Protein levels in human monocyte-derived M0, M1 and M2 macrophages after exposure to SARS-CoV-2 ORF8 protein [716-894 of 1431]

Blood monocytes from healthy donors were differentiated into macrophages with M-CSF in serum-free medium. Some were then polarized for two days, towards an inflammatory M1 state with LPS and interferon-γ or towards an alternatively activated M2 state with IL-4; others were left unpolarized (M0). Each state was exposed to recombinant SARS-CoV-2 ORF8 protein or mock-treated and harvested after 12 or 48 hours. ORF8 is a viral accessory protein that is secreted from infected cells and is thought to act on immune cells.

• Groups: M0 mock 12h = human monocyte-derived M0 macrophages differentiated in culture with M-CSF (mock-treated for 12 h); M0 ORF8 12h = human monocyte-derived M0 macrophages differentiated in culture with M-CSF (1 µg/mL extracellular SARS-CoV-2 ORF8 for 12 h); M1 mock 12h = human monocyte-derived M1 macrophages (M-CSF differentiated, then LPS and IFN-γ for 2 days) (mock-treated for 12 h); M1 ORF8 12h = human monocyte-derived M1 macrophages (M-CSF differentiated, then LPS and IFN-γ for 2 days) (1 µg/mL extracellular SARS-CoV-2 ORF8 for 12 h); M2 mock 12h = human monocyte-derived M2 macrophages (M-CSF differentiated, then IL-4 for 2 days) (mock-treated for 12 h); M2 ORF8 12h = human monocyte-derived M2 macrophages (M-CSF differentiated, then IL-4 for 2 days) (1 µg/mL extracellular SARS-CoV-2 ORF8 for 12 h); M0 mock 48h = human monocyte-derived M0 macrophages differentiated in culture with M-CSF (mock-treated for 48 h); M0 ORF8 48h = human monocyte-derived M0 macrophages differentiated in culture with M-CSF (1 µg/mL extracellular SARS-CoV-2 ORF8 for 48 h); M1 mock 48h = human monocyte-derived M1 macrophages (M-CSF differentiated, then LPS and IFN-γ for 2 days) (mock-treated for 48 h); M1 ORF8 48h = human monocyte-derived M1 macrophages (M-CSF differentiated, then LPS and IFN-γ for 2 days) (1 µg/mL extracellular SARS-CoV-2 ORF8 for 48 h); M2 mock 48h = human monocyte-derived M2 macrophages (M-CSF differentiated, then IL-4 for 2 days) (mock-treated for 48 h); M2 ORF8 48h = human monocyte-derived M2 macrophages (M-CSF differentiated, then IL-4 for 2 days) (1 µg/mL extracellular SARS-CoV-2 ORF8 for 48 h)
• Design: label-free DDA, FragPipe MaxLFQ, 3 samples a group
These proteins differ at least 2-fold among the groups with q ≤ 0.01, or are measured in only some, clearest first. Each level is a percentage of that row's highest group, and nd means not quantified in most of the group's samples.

symbol,protein_id,protein,M0 mock 12h,M0 ORF8 12h,M1 mock 12h,M1 ORF8 12h,M2 mock 12h,M2 ORF8 12h,M0 mock 48h,M0 ORF8 48h,M1 mock 48h,M1 ORF8 48h,M2 mock 48h,M2 ORF8 48h
CLPTM1L,Q96KA5,Lipid scramblase CLPTM1L,48,64,100,86,47,52,55,60,97,92,61,58
SNX3,O60493,Sorting nexin-3,36,25,39,41,50,100,25,42,27,32,43,93
PTGDS,P41222,Prostaglandin-H2 D-isomerase,nd,nd,29,32,nd,nd,nd,nd,64,100,nd,nd
UQCRFS1,P47985,"Cytochrome b-c1 complex subunit Rieske, mitochondrial",46,52,83,83,48,41,54,54,100,96,55,47
ADPGK,Q9BRR6,ADP-dependent glucokinase,46,55,93,89,63,61,50,52,100,92,71,59
TAPBPL,Q9BX59,Tapasin-related protein,63,67,100,91,48,50,59,54,85,98,52,41
ARMCX3,Q9UH62,Armadillo repeat-containing X-linked protein 3,50,54,87,81,52,48,51,61,96,100,62,58
P2RX7,Q99572,P2X purinoceptor 7,59,63,100,88,51,46,70,74,99,89,52,51
PARP14,Q460N5,Protein mono-ADP-ribosyltransferase PARP14,56,48,96,97,58,56,55,53,83,100,57,48
COX5B,P10606,"Cytochrome c oxidase subunit 5B, mitochondrial",25,22,100,80,37,83,28,40,67,67,32,72
HIP1,O00291,Huntingtin-interacting protein 1,42,53,100,82,59,56,48,49,98,79,67,60
SH3PXD2B,A1X283,SH3 and PX domain-containing protein 2B,62,50,84,100,67,64,60,65,87,87,57,46
ATP5PF,P18859,"ATP synthase peripheral stalk subunit F6, mitochondrial",26,33,100,82,39,85,25,41,63,68,30,84
PFKFB3,Q16875,"6-phosphofructo-2-kinase/fructose-2,6-bisphosphatase 3",56,42,83,89,71,67,45,45,100,82,67,65
TMEM165,Q9HC07,Putative divalent cation/proton antiporter TMEM165,41,50,100,85,48,49,47,48,94,86,56,55
CLPP,Q16740,"ATP-dependent Clp protease proteolytic subunit, mitochondrial",52,54,100,94,49,54,55,62,100,88,52,59
SLC44A2,Q8IWA5,Choline transporter-like protein 2,36,52,100,85,nd,nd,46,32,91,75,nd,nd
CD83,Q01151,CD83 antigen,35,39,100,93,72,63,42,54,69,66,80,84
TRIM22,Q8IYM9,E3 ubiquitin-protein ligase TRIM22,54,48,85,88,60,62,57,57,100,95,73,63
SEMA4D,Q92854,Semaphorin-4D,42,nd,100,70,nd,nd,51,nd,91,73,31,nd
CAST,P20810,Calpastatin,76,68,48,59,100,94,70,69,46,54,86,82
IDH1,O75874,Isocitrate dehydrogenase [NADP] cytoplasmic,100,74,49,63,90,82,91,83,56,71,85,84
APEH,P13798,Acylamino-acid-releasing enzyme,100,83,45,64,97,90,87,86,48,55,81,86
H1-2,P16403,Histone H1.2,66,78,86,81,46,28,76,65,100,75,56,43
CERS6,Q6ZMG9,Ceramide synthase 6,44,47,100,80,59,55,47,50,83,82,61,61
NDUFA8,P51970,NADH dehydrogenase [ubiquinone] 1 alpha subcomplex subunit 8,29,25,100,90,44,79,25,45,78,78,34,75
COA6,Q5JTJ3,Cytochrome c oxidase assembly factor 6 homolog,21,29,100,74,28,65,nd,29,66,70,26,63
ABHD5,Q8WTS1,1-acylglycerol-3-phosphate O-acyltransferase ABHD5,57,45,70,67,64,39,57,46,100,75,55,54
PPCS,Q9HAB8,Phosphopantothenate--cysteine ligase,100,73,48,58,96,88,83,71,48,56,82,79
STRAP,Q9Y3F4,Serine-threonine kinase receptor-associated protein,86,74,57,74,96,100,70,73,50,63,86,95
CD209,Q9NNX6,CD209 antigen,nd,nd,nd,nd,95,78,nd,nd,nd,nd,100,52
ASAH1,Q13510,Acid ceramidase,88,85,46,41,88,100,98,98,53,46,100,97
ME1,P48163,NADP-dependent malic enzyme,100,78,41,65,66,60,80,95,47,94,61,82
NUDC,Q9Y266,Nuclear migration protein nudC,91,80,55,66,96,100,80,81,50,64,89,93
CIRBP,Q14011,Cold-inducible RNA-binding protein,60,54,69,95,83,100,34,42,53,55,55,76
CTSA,P10619,Lysosomal protective protein,70,66,52,41,96,98,75,81,58,56,83,100
PFDN5,Q99471,Prefoldin subunit 5,nd,nd,52,49,29,100,nd,nd,35,41,20,62
UBE2L3,P68036,Ubiquitin-conjugating enzyme E2 L3,26,18,54,54,35,100,17,32,36,42,24,66
TMED3,Q9Y3Q3,Transmembrane emp24 domain-containing protein 3,87,95,61,55,79,74,100,99,52,48,78,91
CD86,P42081,T-lymphocyte activation antigen CD86,42,43,100,78,80,75,51,50,91,75,98,92
NEMF,O60524,Ribosome quality control complex subunit NEMF,93,86,65,67,96,100,85,90,47,62,84,93
MPO,P05164,Myeloperoxidase,78,100,83,90,71,86,75,53,78,61,63,42
LPIN1,Q14693,Phosphatidate phosphatase LPIN1,100,73,51,63,61,58,88,70,53,69,44,50
PLGRKT,Q9HBL7,Plasminogen receptor (KT),55,55,85,75,59,46,64,60,100,90,61,62
GALE,Q14376,UDP-glucose 4-epimerase,100,75,48,58,92,81,84,75,55,58,70,72
CARHSP1,Q9Y2V2,Calcium-regulated heat-stable protein 1,100,75,52,55,75,70,87,74,50,42,61,62
LAIR1,Q6GTX8,Leukocyte-associated immunoglobulin-like receptor 1,78,95,56,61,87,100,70,85,40,50,80,91
MAP7D1,Q3KQU3,MAP7 domain-containing protein 1,73,58,51,51,89,88,69,74,45,58,81,100
PYM1,Q9BRP8,Partner of Y14 and mago,100,79,50,67,96,96,87,74,49,63,78,96
GCLM,P48507,Glutamate--cysteine ligase regulatory subunit,57,53,81,100,40,50,49,52,87,94,39,45
SLC31A1,O15431,High affinity copper uptake protein 1,53,50,100,82,47,43,75,63,95,88,57,51
H4C1,P62805,Histone H4,67,70,92,74,44,40,70,67,100,84,59,53
S100A10,P60903,Protein S100-A10,37,32,43,51,63,100,33,48,38,36,46,89
LDAH,Q9H6V9,Lipid droplet-associated hydrolase,79,84,48,44,77,77,93,100,51,63,96,92
EIF4H,Q15056,Eukaryotic translation initiation factor 4H,100,74,50,70,88,96,70,71,46,55,68,84
PFN1,P07737,Profilin-1,36,26,50,42,62,100,23,35,31,30,31,64
KCTD12,Q96CX2,BTB/POZ domain-containing protein KCTD12,100,81,56,68,90,89,85,82,49,60,75,77
NDUFV2,P19404,"NADH dehydrogenase [ubiquinone] flavoprotein 2, mitochondrial",34,33,92,97,39,54,39,44,100,93,37,57
SRP14,P37108,Signal recognition particle 14 kDa protein,64,53,42,36,81,91,63,65,38,42,65,100
HLA-DQA1,P01909,"HLA class II histocompatibility antigen, DQ alpha 1 chain",67,83,62,68,39,38,100,91,84,82,59,42
TRIM26,Q12899,Tripartite motif-containing protein 26,45,43,71,100,38,47,33,nd,62,81,30,nd
PLXDC2,Q6UX71,Plexin domain-containing protein 2,80,82,nd,nd,69,72,100,97,45,75,86,81
HLA-C,P10321,"HLA class I histocompatibility antigen, C alpha chain",48,48,100,90,44,43,61,56,87,99,60,47
LYZ,P61626,Lysozyme C,63,56,49,33,74,100,59,66,43,44,40,56
NRP2,O60462,Neuropilin-2,49,63,84,83,81,79,64,78,77,79,100,96
PLEKHO1,Q53GL0,Pleckstrin homology domain-containing family O member 1,46,55,85,92,60,59,58,63,89,100,71,76
PDCD1LG2,Q9BQ51,Programmed cell death 1 ligand 2,nd,35,82,70,nd,nd,35,58,100,78,nd,nd
HCAR3,P49019,Hydroxycarboxylic acid receptor 3,67,90,nd,nd,88,67,76,100,nd,34,82,85
PGM1,P36871,Phosphoglucomutase-1,100,68,46,51,68,60,76,68,45,47,55,46
FCN1,O00602,Ficolin-1,69,86,95,92,45,46,75,69,100,73,42,42
SF3B5,Q9BWJ5,Splicing factor 3B subunit 5,31,45,100,93,46,98,41,54,78,83,52,68
UBL3,O95164,Ubiquitin-like protein 3,39,50,48,56,94,98,44,42,49,43,98,100
PLEKHF2,Q9H8W4,Pleckstrin homology domain-containing family F member 2,59,58,60,73,97,100,48,52,55,53,88,84
HDHD3,Q9BSH5,Haloacid dehalogenase-like hydrolase domain-containing protein 3,34,45,95,89,57,62,42,51,100,84,49,55
ATP2B4,P23634,Plasma membrane calcium-transporting ATPase 4,84,92,65,49,79,69,98,95,65,57,92,100
TPRG1L,Q5T0D9,Tumor protein p63-regulated gene 1-like protein,100,96,34,41,66,64,83,80,43,50,59,51
VPS26A,O75436,Vacuolar protein sorting-associated protein 26A,98,72,47,64,100,100,79,79,48,57,82,90
RAE1,P78406,mRNA export factor RAE1,38,30,100,93,46,83,33,54,74,81,40,79
PEX19,P40855,Peroxisomal biogenesis factor 19,83,77,47,59,99,97,65,70,44,54,93,100
RNPEP,Q9H4A4,Aminopeptidase B,100,71,49,55,89,84,79,76,49,58,76,73
CST7,O76096,Cystatin-F,41,35,nd,nd,52,56,48,44,nd,nd,92,100
SWAP70,Q9UH65,Switch-associated protein 70,100,87,51,55,89,81,93,83,46,52,77,74
DAG1,Q14118,Dystroglycan 1,83,100,67,56,47,47,91,83,70,65,48,54
NUCB1,Q02818,Nucleobindin-1,52,66,93,100,54,50,59,61,84,99,53,49
PTMS,P20962,Parathymosin,90,68,29,33,100,69,95,68,32,34,75,54
DR1,Q01658,Protein Dr1,79,87,40,57,100,100,85,76,42,50,89,85
NUDT16,Q96DE0,U8 snoRNA-decapping enzyme,nd,nd,53,55,77,100,29,29,43,44,55,74
HINT2,Q9BX68,Adenosine 5'-monophosphoramidase HINT2,26,52,99,76,38,100,32,39,70,68,37,77
SELPLG,Q14242,P-selectin glycoprotein ligand 1,61,83,68,53,53,35,100,96,69,54,62,49
CDC42BPB,Q9Y5S2,Serine/threonine-protein kinase MRCK beta,80,71,58,61,89,86,75,72,50,57,100,91
CRK,P46108,Adapter molecule crk,100,85,45,64,96,91,79,81,47,52,75,76
MTAP,Q13126,S-methyl-5'-thioadenosine phosphorylase,100,70,46,61,76,68,84,74,50,56,65,67
NENF,Q9UMX5,Neudesin,86,99,57,58,74,72,100,95,49,56,87,70
GATC,O43716,"Glutamyl-tRNA(Gln) amidotransferase subunit C, mitochondrial",36,40,72,80,38,40,36,42,81,100,41,38
CASP4,P49662,Caspase-4,64,61,73,87,48,49,68,69,77,100,53,48
PLEKHB2,Q96CS7,Pleckstrin homology domain-containing family B member 2,42,57,83,100,43,55,47,56,58,73,43,49
ALAD,P13716,Delta-aminolevulinic acid dehydratase,84,63,37,42,86,81,76,73,40,43,79,100
VMA22,Q96NT0,Vacuolar ATPase assembly protein VMA22,29,29,100,87,37,74,27,43,69,73,35,64
ELAC2,Q9BQ52,Zinc phosphodiesterase ELAC protein 2,64,58,100,95,79,81,48,58,91,91,71,67
AK2,P54819,"Adenylate kinase 2, mitochondrial",30,25,100,81,36,73,28,49,67,73,28,70
NLRX1,Q86UT6,NLR family member X1,57,67,89,81,50,49,70,67,100,85,60,57
DNAJC8,O75937,DnaJ homolog subfamily C member 8,77,66,44,48,91,85,72,67,50,55,80,100
RACK1,P63244,Small ribosomal subunit protein RACK1,100,78,50,66,91,93,76,77,50,59,81,92
UBXN6,Q9BZV1,UBX domain-containing protein 6,100,81,46,54,77,67,88,75,56,60,80,69
PLXNA1,Q9UIW2,Plexin-A1,77,82,65,47,67,63,100,100,53,51,72,77
NFS1,Q9Y697,Cysteine desulfurase,64,69,92,76,52,49,75,71,96,100,66,61
TMEM65,Q6PI78,Transmembrane protein 65,nd,47,80,83,34,33,47,nd,100,90,26,nd
SLC38A9,Q8NBW4,Neutral amino acid transporter 9,nd,nd,95,65,62,22,55,33,100,86,39,32
ARPC3,O15145,Actin-related protein 2/3 complex subunit 3,58,43,62,48,100,96,52,66,41,37,71,94
FAR2,Q96K12,Fatty acyl-CoA reductase 2,nd,nd,nd,nd,77,100,nd,26,nd,nd,63,56
TMEM256,Q8N2U0,Transmembrane protein 256,nd,89,100,72,48,49,nd,97,92,82,nd,43
MPEG1,Q2M385,Macrophage-expressed gene 1 protein,80,90,60,47,58,56,100,78,48,41,41,36
TREX1,Q9NSU2,Three-prime repair exonuclease 1,nd,nd,100,95,57,76,nd,31,74,63,38,53
SLC5A3,P53794,Sodium/myo-inositol cotransporter,87,31,55,31,66,39,69,40,45,40,100,50
TIGAR,Q9NQ88,"Fructose-2,6-bisphosphatase TIGAR",82,55,52,57,99,100,55,61,42,55,78,89
COL6A1,P12109,Collagen alpha-1(VI) chain,36,46,nd,nd,53,59,43,58,nd,nd,82,100
PADI2,Q9Y2J8,Protein-arginine deiminase type-2,100,58,nd,nd,41,36,86,68,43,nd,37,nd
GSS,P48637,Glutathione synthetase,100,76,50,62,71,72,83,74,52,60,66,71
RPS19,P39019,Small ribosomal subunit protein eS19,47,32,48,31,68,100,41,55,28,30,43,75
SULT1A3,P0DMM9,Sulfotransferase 1A3,100,81,79,96,65,56,85,69,74,73,37,38
CMTM6,Q9NX76,CKLF-like MARVEL transmembrane domain-containing protein 6,46,62,92,87,53,54,58,66,100,80,55,62
SVIL,O95425,Supervillin,nd,nd,nd,nd,92,82,36,42,nd,nd,100,87
BZW1,Q7L1Q6,eIF5-mimic protein 2,80,63,53,65,94,100,60,63,47,55,77,71
CDC42SE2,Q9NRR3,CDC42 small effector protein 2,55,55,81,65,49,43,58,67,100,75,54,54
SET,Q01105,Protein SET,91,79,55,60,100,94,87,75,55,50,86,84
SLC6A6,P31641,Sodium- and chloride-dependent taurine transporter,63,44,47,27,75,nd,57,54,42,37,100,68
IFI35,P80217,Interferon-induced 35 kDa protein,49,46,76,100,47,56,43,43,75,85,45,50
GIMAP2,Q9UG22,GTPase IMAP family member 2,38,50,72,54,40,36,56,59,100,83,50,49
CD109,Q6YHK3,CD109 antigen,79,100,nd,nd,57,65,71,78,nd,nd,45,59
TNFAIP6,P98066,Tumor necrosis factor-inducible gene 6 protein,nd,nd,100,35,nd,nd,nd,nd,100,35,nd,nd
SHKBP1,Q8TBC3,SH3KBP1-binding protein 1,30,32,100,78,nd,nd,36,42,81,71,nd,nd
PCBD1,P61457,Pterin-4-alpha-carbinolamine dehydratase,38,34,35,32,44,100,42,34,23,28,37,57
GLRX5,Q86SX6,"Glutaredoxin-related protein 5, mitochondrial",35,35,89,100,35,63,39,48,87,94,29,57
CIAPIN1,Q6FI81,Anamorsin,100,83,55,65,86,82,71,71,42,53,76,72
GSDME,O60443,Gasdermin-E,100,78,49,61,83,75,81,71,52,54,68,62
MTHFD1L,Q6UB35,"Monofunctional C1-tetrahydrofolate synthase, mitochondrial",47,59,92,90,51,48,58,54,95,100,58,57
UQCRB,P14927,Cytochrome b-c1 complex subunit 7,37,33,97,100,38,68,41,58,89,98,44,74
SERF2,P84101,Small EDRK-rich factor 2,42,23,nd,nd,60,95,39,35,nd,nd,43,100
TM6SF1,Q9BZW5,Transmembrane 6 superfamily member 1,93,85,56,47,88,79,100,92,60,54,92,89
CCDC43,Q96MW1,Coiled-coil domain-containing protein 43,100,84,47,53,82,85,82,82,46,51,71,74
TXNDC9,O14530,Thioredoxin domain-containing protein 9,75,82,46,67,100,98,64,79,42,68,89,86
MECP2,P51608,Methyl-CpG-binding protein 2,57,58,82,65,49,46,71,60,100,78,56,51
ADGRE3,Q9BY15,Adhesion G protein-coupled receptor E3,53,nd,nd,nd,73,40,50,23,nd,nd,100,56
RAP1GDS1,P52306,Rap1 GTPase-GDP dissociation stimulator 1,100,78,47,60,99,97,80,80,47,56,85,81
PLA2G7,Q13093,Platelet-activating factor acetylhydrolase,67,100,62,56,61,73,73,74,56,42,57,50
LSM14A,Q8ND56,Protein LSM14 homolog A,86,67,42,51,83,86,77,62,nd,45,83,100
RHEB,Q15382,GTP-binding protein Rheb,83,70,55,66,100,95,76,68,49,57,94,87
TBCD,Q9BTW9,Tubulin-specific chaperone D,100,72,44,52,75,72,71,71,45,50,63,57
L2HGDH,Q9H9P8,"L-2-hydroxyglutarate dehydrogenase, mitochondrial",40,54,79,85,37,33,58,52,100,92,54,29
HK3,P52790,Hexokinase-3,75,63,52,58,92,100,61,62,48,55,82,96
RPS29,P62273,Small ribosomal subunit protein uS14,49,38,50,35,85,100,49,60,35,32,59,78
RPL35,P42766,Large ribosomal subunit protein uL29,78,68,44,41,72,65,64,70,42,50,71,100
C18orf32,Q8TCD1,UPF0729 protein C18orf32,41,58,85,79,56,59,54,65,97,100,64,55
NDUFA4,O00483,Cytochrome c oxidase subunit NDUFA4,49,47,nd,nd,100,80,50,45,nd,nd,69,70
BCL2L13,Q9BXK5,Bcl-2-like protein 13,59,62,84,79,52,47,66,63,94,100,61,55
TCOF1,Q13428,Treacle protein,59,67,94,84,56,50,59,57,100,87,53,48
ASRGL1,Q7L266,Isoaspartyl peptidase/L-asparaginase,100,73,nd,44,58,54,67,70,nd,nd,32,nd
DDX21,Q9NR30,Nucleolar RNA helicase 2,48,69,93,97,72,91,50,64,93,100,87,97
ENOPH1,Q9UHY7,Enolase-phosphatase E1,100,79,50,54,95,75,87,73,52,57,75,70
GRSF1,Q12849,G-rich sequence factor 1,48,63,88,87,64,67,53,63,85,100,71,72
BTF3,P20290,Transcription factor BTF3,83,78,64,64,88,100,64,70,46,61,84,92
LILRB3,O75022,Leukocyte immunoglobulin-like receptor subfamily B member 3,100,94,79,58,84,68,92,80,58,44,69,69
NACA,E9PAV3,"Nascent polypeptide-associated complex subunit alpha, muscle-specific form",80,74,51,71,93,100,63,72,46,56,75,79
EIF2AK2,P19525,"Interferon-induced, double-stranded RNA-activated protein kinase",61,56,79,100,79,80,50,46,69,78,69,66
TSPAN14,Q8NG11,Tetraspanin-14,51,58,100,90,nd,nd,50,63,99,75,39,nd
NMI,Q13287,N-myc-interactor,59,45,74,100,59,60,46,49,73,87,59,55
SLC35F6,Q8N357,Solute carrier family 35 member F6,74,70,52,39,92,75,95,74,53,46,100,83
SPR,P35270,Sepiapterin reductase,35,33,97,96,48,66,34,42,88,100,35,61
LCP1,P13796,Plastin-2,88,76,52,65,98,100,75,75,50,58,89,88
GNA15,P30679,Guanine nucleotide-binding protein subunit alpha-15,36,nd,100,82,nd,nd,nd,nd,93,67,46,nd
NQO2,P16083,Ribosyldihydronicotinamide dehydrogenase [quinone],58,47,62,69,63,100,41,54,44,50,28,64
SMPD1,P17405,Sphingomyelin phosphodiesterase,61,80,54,48,83,82,65,60,52,44,97,100
LRRC57,Q8N9N7,Leucine-rich repeat-containing protein 57,49,33,40,37,47,100,38,43,28,25,40,70
GGA1,Q9UJY5,ADP-ribosylation factor-binding protein GGA1,100,77,43,49,85,87,90,76,43,50,82,79
THEMIS2,Q5TEJ8,Protein THEMIS2,62,53,89,100,65,62,50,48,85,84,58,51
GALC,P54803,Galactocerebrosidase,83,95,49,nd,86,76,100,85,53,53,94,72
GLIPR2,Q9H4G4,Golgi-associated plant pathogenesis-related protein 1,39,40,68,39,73,100,42,51,44,37,57,92
UBE2I,P63279,SUMO-conjugating enzyme UBC9,23,26,52,44,36,100,nd,26,32,38,24,63
FGD4,Q96M96,"FYVE, RhoGEF and PH domain-containing protein 4",87,87,44,nd,94,85,99,83,nd,nd,98,100